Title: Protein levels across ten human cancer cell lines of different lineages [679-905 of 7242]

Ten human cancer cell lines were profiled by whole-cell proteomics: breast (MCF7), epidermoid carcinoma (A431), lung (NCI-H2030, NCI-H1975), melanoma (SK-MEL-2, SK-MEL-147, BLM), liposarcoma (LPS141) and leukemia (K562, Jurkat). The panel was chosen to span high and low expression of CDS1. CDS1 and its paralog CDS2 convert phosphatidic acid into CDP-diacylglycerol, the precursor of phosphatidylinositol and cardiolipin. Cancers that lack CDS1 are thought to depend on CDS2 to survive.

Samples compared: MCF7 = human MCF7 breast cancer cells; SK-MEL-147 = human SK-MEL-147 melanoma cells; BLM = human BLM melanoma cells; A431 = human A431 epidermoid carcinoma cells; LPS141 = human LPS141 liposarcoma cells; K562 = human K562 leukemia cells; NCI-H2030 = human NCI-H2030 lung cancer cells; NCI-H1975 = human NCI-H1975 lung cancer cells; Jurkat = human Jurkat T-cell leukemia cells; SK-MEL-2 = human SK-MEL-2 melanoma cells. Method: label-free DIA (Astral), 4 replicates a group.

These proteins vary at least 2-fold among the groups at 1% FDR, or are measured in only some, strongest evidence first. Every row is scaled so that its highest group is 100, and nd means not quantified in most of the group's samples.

symbol,MCF7,SK-MEL-147,BLM,A431,LPS141,K562,NCI-H2030,NCI-H1975,Jurkat,SK-MEL-2
NT5E,6,35,100,47,32,nd,67,46,nd,50
CGN,100,nd,nd,75,8,nd,53,8,26,19
PSRC1,9,13,12,100,40,29,36,22,10,29
ERF,43,79,100,36,28,25,67,10,17,31
LMCD1,57,100,12,nd,80,nd,23,79,nd,89
SQLE,100,27,13,31,18,19,12,12,37,15
ZC2HC1A,100,68,41,10,87,8,65,27,22,47
MARCKSL1,100,46,35,23,26,90,21,31,18,41
DNAJC13,63,51,93,100,55,19,41,88,68,68
RFTN1,26,64,72,11,100,nd,nd,44,47,9
SEC11C,10,24,58,31,48,35,30,18,77,100
ATRX,72,43,100,64,44,11,50,64,48,45
UBE2L3/UBE2L5,32,22,22,37,24,100,24,23,25,15
QKI,47,50,54,35,94,100,63,70,13,75
FHOD1,13,37,20,20,18,55,100,53,nd,44
MYL6,56,100,80,47,90,16,74,95,38,31
LOXL2,nd,100,72,7,34,nd,37,84,nd,7
P4HA1,46,29,59,71,77,19,100,98,28,65
ATP6V0A1,94,19,50,83,41,100,97,23,21,66
FAH,32,16,29,53,27,100,54,19,33,45
AIFM1,91,17,30,50,38,87,62,100,51,67
CORO1C,17,82,100,45,52,57,23,51,19,62
TLE3,66,24,12,23,100,59,29,35,97,41
OBSL1,27,100,59,51,78,39,31,71,nd,12
RTF2,100,69,95,46,64,17,73,50,56,67
COMT,71,12,26,38,44,91,23,14,16,100
CGGBP1,36,63,45,8,65,35,14,39,79,100
MSRA,42,100,89,38,65,16,40,50,36,86
PMM1,18,29,20,17,29,12,44,44,14,100
PNPLA6,19,21,21,26,22,15,100,59,31,44
CLIC4,39,51,92,73,100,39,19,84,20,60
CDC20,16,61,100,41,54,23,74,72,32,46
PARP9,24,10,12,100,22,nd,nd,22,31,44
MVP,13,44,38,44,48,3,100,78,3,11
OPTN,17,30,100,53,42,12,97,51,16,38
RIDA,100,13,30,67,22,41,47,16,15,28
GBE1,22,88,31,38,100,19,77,96,27,43
PLOD2,37,12,54,27,41,nd,69,100,nd,23
APOL2,16,15,30,35,60,18,53,100,57,31
NIPSNAP1,100,21,21,32,27,30,98,60,68,18
LRPAP1,100,25,62,72,76,15,42,36,29,94
WARS1,25,26,26,21,61,100,33,21,19,40
L1CAM,31,100,17,nd,5,18,nd,nd,nd,16
CCDC25,14,24,19,100,19,30,34,24,34,40
FKBP5,21,24,17,17,12,100,13,42,33,18
FKBP9,55,44,38,64,100,12,62,83,nd,66
RNASEH2B,18,29,22,18,16,29,16,13,100,25
HS2ST1,17,38,23,100,20,18,14,19,31,20
IKBIP,17,39,100,28,66,20,47,44,10,53
AK3,100,31,55,53,29,52,18,15,13,28
CD82,nd,7,4,54,55,4,nd,4,100,4
CD2AP,20,19,18,100,25,42,32,29,23,23
TTC33,10,38,7,14,27,28,86,24,100,32
TACSTD2,98,nd,nd,100,5,nd,nd,9,nd,nd
ELMO2,32,84,92,16,81,17,100,65,59,87
ACSF2,97,22,12,100,42,10,32,23,50,41
HDDC2,68,14,19,36,26,100,60,17,52,33
PDCD10,62,55,50,100,56,79,50,10,54,30
SLC12A9,100,22,15,47,23,18,22,32,13,44
RIPOR1,31,100,69,65,49,17,60,87,10,29
LRRC58,47,8,nd,3,4,nd,nd,100,3,6
RAB11FIP5,10,100,76,95,77,16,82,79,31,14
RRAS,26,26,30,32,27,8,100,17,8,9
CEP170,18,100,60,31,71,66,46,76,25,96
MID1,6,100,64,28,20,nd,85,44,5,59
ACAT1,17,39,77,29,26,77,60,100,43,43
HTATSF1,73,18,20,74,57,34,33,71,100,34
ARMC9,21,16,22,18,12,nd,11,24,14,100
HEATR3,14,60,71,51,62,39,78,100,70,75
PHLDA3,36,26,nd,100,25,nd,nd,3,nd,32
TSFM,48,29,24,24,100,30,20,26,28,34
GLMN,18,24,54,100,53,36,57,35,57,35
SLC25A1,100,25,29,46,18,98,76,35,36,41
NUF2,19,55,89,75,100,68,68,74,50,43
HIP1R,100,52,24,88,38,36,13,59,46,47
NOL3,45,10,4,nd,5,nd,100,15,nd,nd
SHCBP1,15,61,100,40,48,26,63,64,36,48
IMPA2,20,10,9,100,10,12,58,90,23,66
VAV2,100,32,38,14,23,nd,14,56,12,17
ALDH1A1,2,nd,nd,nd,nd,31,100,nd,nd,nd
PKP3,81,22,13,100,nd,48,19,47,nd,nd
FXR2,50,50,67,18,45,35,100,66,26,45
RPS6KA1,71,29,17,100,47,65,55,30,40,38
ACADVL,47,33,37,52,32,40,54,100,18,22
CCS,35,26,14,19,23,26,17,100,11,12
TCEAL3,52,20,18,14,16,nd,100,54,6,18
MYO18A,32,29,36,79,20,64,26,82,100,57
ABL1,23,21,21,10,18,100,16,12,19,20
GNA13,100,24,22,31,50,19,18,30,33,37
ADD3,37,28,13,100,90,70,19,47,42,87
CUL4B,26,20,30,27,37,23,47,100,20,46
HLA-C,22,33,26,62,100,nd,8,72,21,10
IQGAP3,36,100,93,32,77,20,57,62,nd,76
PGD,90,39,72,42,41,87,100,19,75,36
SDF2L1,46,45,20,47,32,100,72,30,53,15
ABHD6,8,23,20,14,35,13,30,33,21,100
ABAT,100,nd,nd,nd,4,nd,nd,nd,5,nd
LONP1,30,50,21,27,60,100,41,28,50,82
OARD1,59,33,27,29,26,100,41,16,67,64
L2HGDH,100,30,39,38,20,32,94,40,53,46
CAPN1,100,31,28,75,48,45,48,35,32,17
AHSA1,40,37,31,100,26,19,68,70,35,46
RASA3,5,80,36,nd,100,38,8,19,39,10
ABCF1,35,38,27,100,29,57,37,47,21,38
TPMT,43,18,18,28,34,100,56,53,33,68
NAXD,28,24,14,34,100,19,8,12,34,18
UAP1L1,98,100,47,nd,32,11,nd,21,35,75
SULT1A2/SULT1A1/SULT1A3/…,29,nd,nd,100,nd,33,4,21,nd,nd
PTPRF,100,52,55,55,25,10,57,44,19,50
RTKN,9,13,4,55,10,nd,100,13,nd,16
LZTFL1,14,57,84,100,70,68,36,90,95,73
PRAME,nd,42,24,nd,nd,100,20,6,18,86
CTSD,100,28,33,16,20,14,16,47,20,93
FADS2,24,100,nd,nd,12,nd,100,7,92,nd
RHOB,100,21,7,5,34,nd,11,9,nd,13
RHPN2,100,11,29,18,25,nd,21,13,nd,23
PFKFB2,26,22,9,100,13,62,25,27,33,44
PTER,8,10,43,80,21,98,16,25,69,100
TMX4,78,65,51,9,70,32,22,67,37,100
SPATS2,57,62,34,49,55,15,100,24,15,34
DLD,79,29,36,40,20,100,57,62,42,51
MAP3K20,10,15,29,32,30,36,100,23,25,nd
CARS1,25,72,100,65,64,93,21,50,71,69
AKR1C3,100,nd,nd,4,21,54,3,62,nd,7
PARVB,13,100,27,32,16,37,44,nd,nd,34
LMF2,49,62,74,100,78,29,56,76,12,53
TRIM47,17,13,23,100,38,6,53,44,nd,57
FYB1,nd,nd,nd,nd,nd,5,nd,nd,100,1
GIPC2,66,55,48,100,54,8,42,60,18,89
HACL1,15,16,100,28,39,42,49,85,33,41
FAIM,21,48,59,67,36,nd,27,100,15,8
SEC22B,53,31,26,73,61,36,20,29,39,100
GNA11,27,52,32,31,63,15,32,100,nd,39
OXCT1,13,65,66,31,83,65,42,100,98,35
GM2A,24,18,10,74,35,16,100,28,26,42
AACS,100,70,66,86,37,15,20,41,24,64
SELENOH,14,68,28,29,83,35,8,45,100,22
PLS1,52,35,21,100,43,23,57,51,31,16
SPR,68,29,23,50,21,18,100,26,20,47
PAXX,100,80,85,46,15,92,43,54,60,56
IMPA1,16,55,35,32,100,52,72,25,76,55
MFGE8,15,79,11,9,55,81,14,7,24,100
AKR1C4/AKR1C3/AKR1C2/…,31,nd,nd,3,5,100,nd,10,nd,nd
MRE11,43,32,71,52,44,100,56,74,19,26
TRIP6,79,68,58,100,44,76,nd,89,27,9
DNAJC3,43,64,33,73,100,32,38,36,21,23
SH3BP4,13,100,44,18,70,nd,11,39,nd,27
IGFBP7,nd,nd,7,65,100,nd,nd,10,nd,29
TBC1D15,36,64,34,41,100,46,21,38,47,63
ITGB4,20,nd,nd,100,nd,nd,nd,5,nd,nd
PVR,24,100,64,45,66,16,89,70,8,75
EED,35,83,73,62,14,91,46,65,100,55
RETSAT,45,64,37,64,75,19,73,82,29,100
GNAI1,nd,6,20,16,11,nd,100,18,nd,14
MAP1LC3B2/MAP1LC3B,15,87,84,12,100,54,42,54,51,29
TUBB2A/TUBB2B,17,100,38,8,55,52,32,51,19,80
DEF6,5,nd,nd,19,6,36,nd,14,100,nd
SLC39A1,81,100,98,52,63,9,45,55,15,57
SMTN,22,55,100,22,42,17,72,42,18,17
RPIA,27,21,35,27,16,38,40,20,100,17
DSTN,87,68,50,61,45,19,37,100,25,71
PTGR1,13,10,14,36,22,nd,100,88,5,18
VANGL1,84,14,11,100,42,14,13,22,17,36
GOLGA4,90,53,14,59,93,36,36,77,42,100
STK26,52,22,33,64,30,100,37,nd,57,6
SLC12A2,100,44,24,62,75,35,21,33,31,88
RAB12,65,55,69,94,100,24,53,63,11,79
MALT1,7,23,73,38,27,nd,27,100,15,15
ACADS,82,42,20,45,16,100,14,35,76,42
SH3GLB2,100,30,26,23,21,48,19,30,44,26
ATP1B3,20,31,23,100,59,31,22,41,27,76
TKFC,100,43,21,32,29,37,73,34,38,28
PTGR3,46,33,50,25,23,35,9,42,38,100
MMUT,65,24,32,100,31,54,21,35,64,55
TRMT1L,44,16,33,60,38,100,81,37,74,81
APLP2,23,11,50,56,33,25,100,61,11,11
NUDT16L1,100,30,37,43,42,26,60,15,47,26
STOML3,64,38,35,16,60,16,7,71,32,100
TEX10,70,84,100,38,73,63,47,94,21,83
CYC1,100,42,64,48,48,57,92,44,21,50
FAR1,56,100,61,84,50,21,42,26,58,57
SDHA,44,31,37,45,28,67,50,100,40,20
PITPNC1,100,29,7,20,18,nd,74,9,45,21
INPPL1,100,69,52,15,40,53,58,43,nd,48
TFG,33,37,61,100,49,34,54,57,19,44
GNPDA2,16,82,71,32,48,26,nd,45,49,100
RAB43,45,16,15,100,31,18,20,32,48,33
WDR91,29,26,14,28,17,44,44,29,29,100
NTPCR,28,17,20,17,32,42,35,17,100,28
RBKS,16,nd,10,19,13,nd,100,28,10,5
ATAD2,100,39,61,72,82,40,54,19,67,40
NHERF2,100,54,36,8,29,29,17,24,20,14
PSME1,100,40,26,75,36,16,64,55,75,47
LPCAT1,100,21,10,26,17,8,42,51,22,8
MBOAT7,58,44,52,75,43,36,39,100,13,49
SPDL1,21,55,100,12,62,21,30,47,25,62
MAP1A,nd,nd,nd,nd,80,75,27,6,100,12
ARL2BP,13,25,33,44,25,32,100,36,47,34
GOLGA5,100,30,31,95,31,22,94,36,28,44
TACO1,100,21,22,43,23,29,24,31,17,29
ATM,18,45,31,36,61,22,82,69,20,100
USP32,100,15,26,19,25,17,14,12,10,23
LRBA,100,22,23,31,42,75,42,28,37,76
DNMBP,43,100,87,39,43,20,96,56,32,26
RAB18,86,69,100,77,65,19,86,55,58,54
PHYHIPL,nd,nd,nd,nd,nd,nd,100,nd,<1,nd
STAU2,45,31,33,49,61,51,60,16,100,24
IPO5,19,95,85,61,100,37,62,70,78,29
TOP2A,29,42,53,43,43,89,100,44,79,22
CD9,100,5,40,76,39,nd,32,25,5,5
NPEPL1,100,4,7,10,nd,nd,nd,22,2,6
SHTN1,100,21,20,44,17,33,75,31,24,62
DLGAP5,25,30,63,36,49,44,100,48,26,21
S100A13,100,30,40,27,18,11,nd,40,nd,43
IFIT3,nd,12,8,100,13,nd,nd,89,nd,32
ECI1,50,13,17,30,18,100,40,24,nd,18
AP1G2,100,13,nd,32,27,16,78,100,53,39
MAP4K5,49,88,61,42,100,15,88,39,42,81
SNX30,46,34,24,19,34,22,10,38,17,100
CTNNA2,56,39,16,100,47,10,32,41,4,23
PRDX6,45,27,34,71,30,100,54,50,21,54
CAMSAP2,35,100,32,35,37,6,20,39,nd,38
NEXN,nd,100,42,nd,60,5,nd,21,4,nd
PCMT1,65,18,34,47,29,100,31,44,34,77
GNPDA1,22,55,50,46,30,28,46,29,53,100
TMEM43,51,52,82,17,58,26,33,100,23,43
ABHD14B,22,28,30,29,24,52,100,32,25,70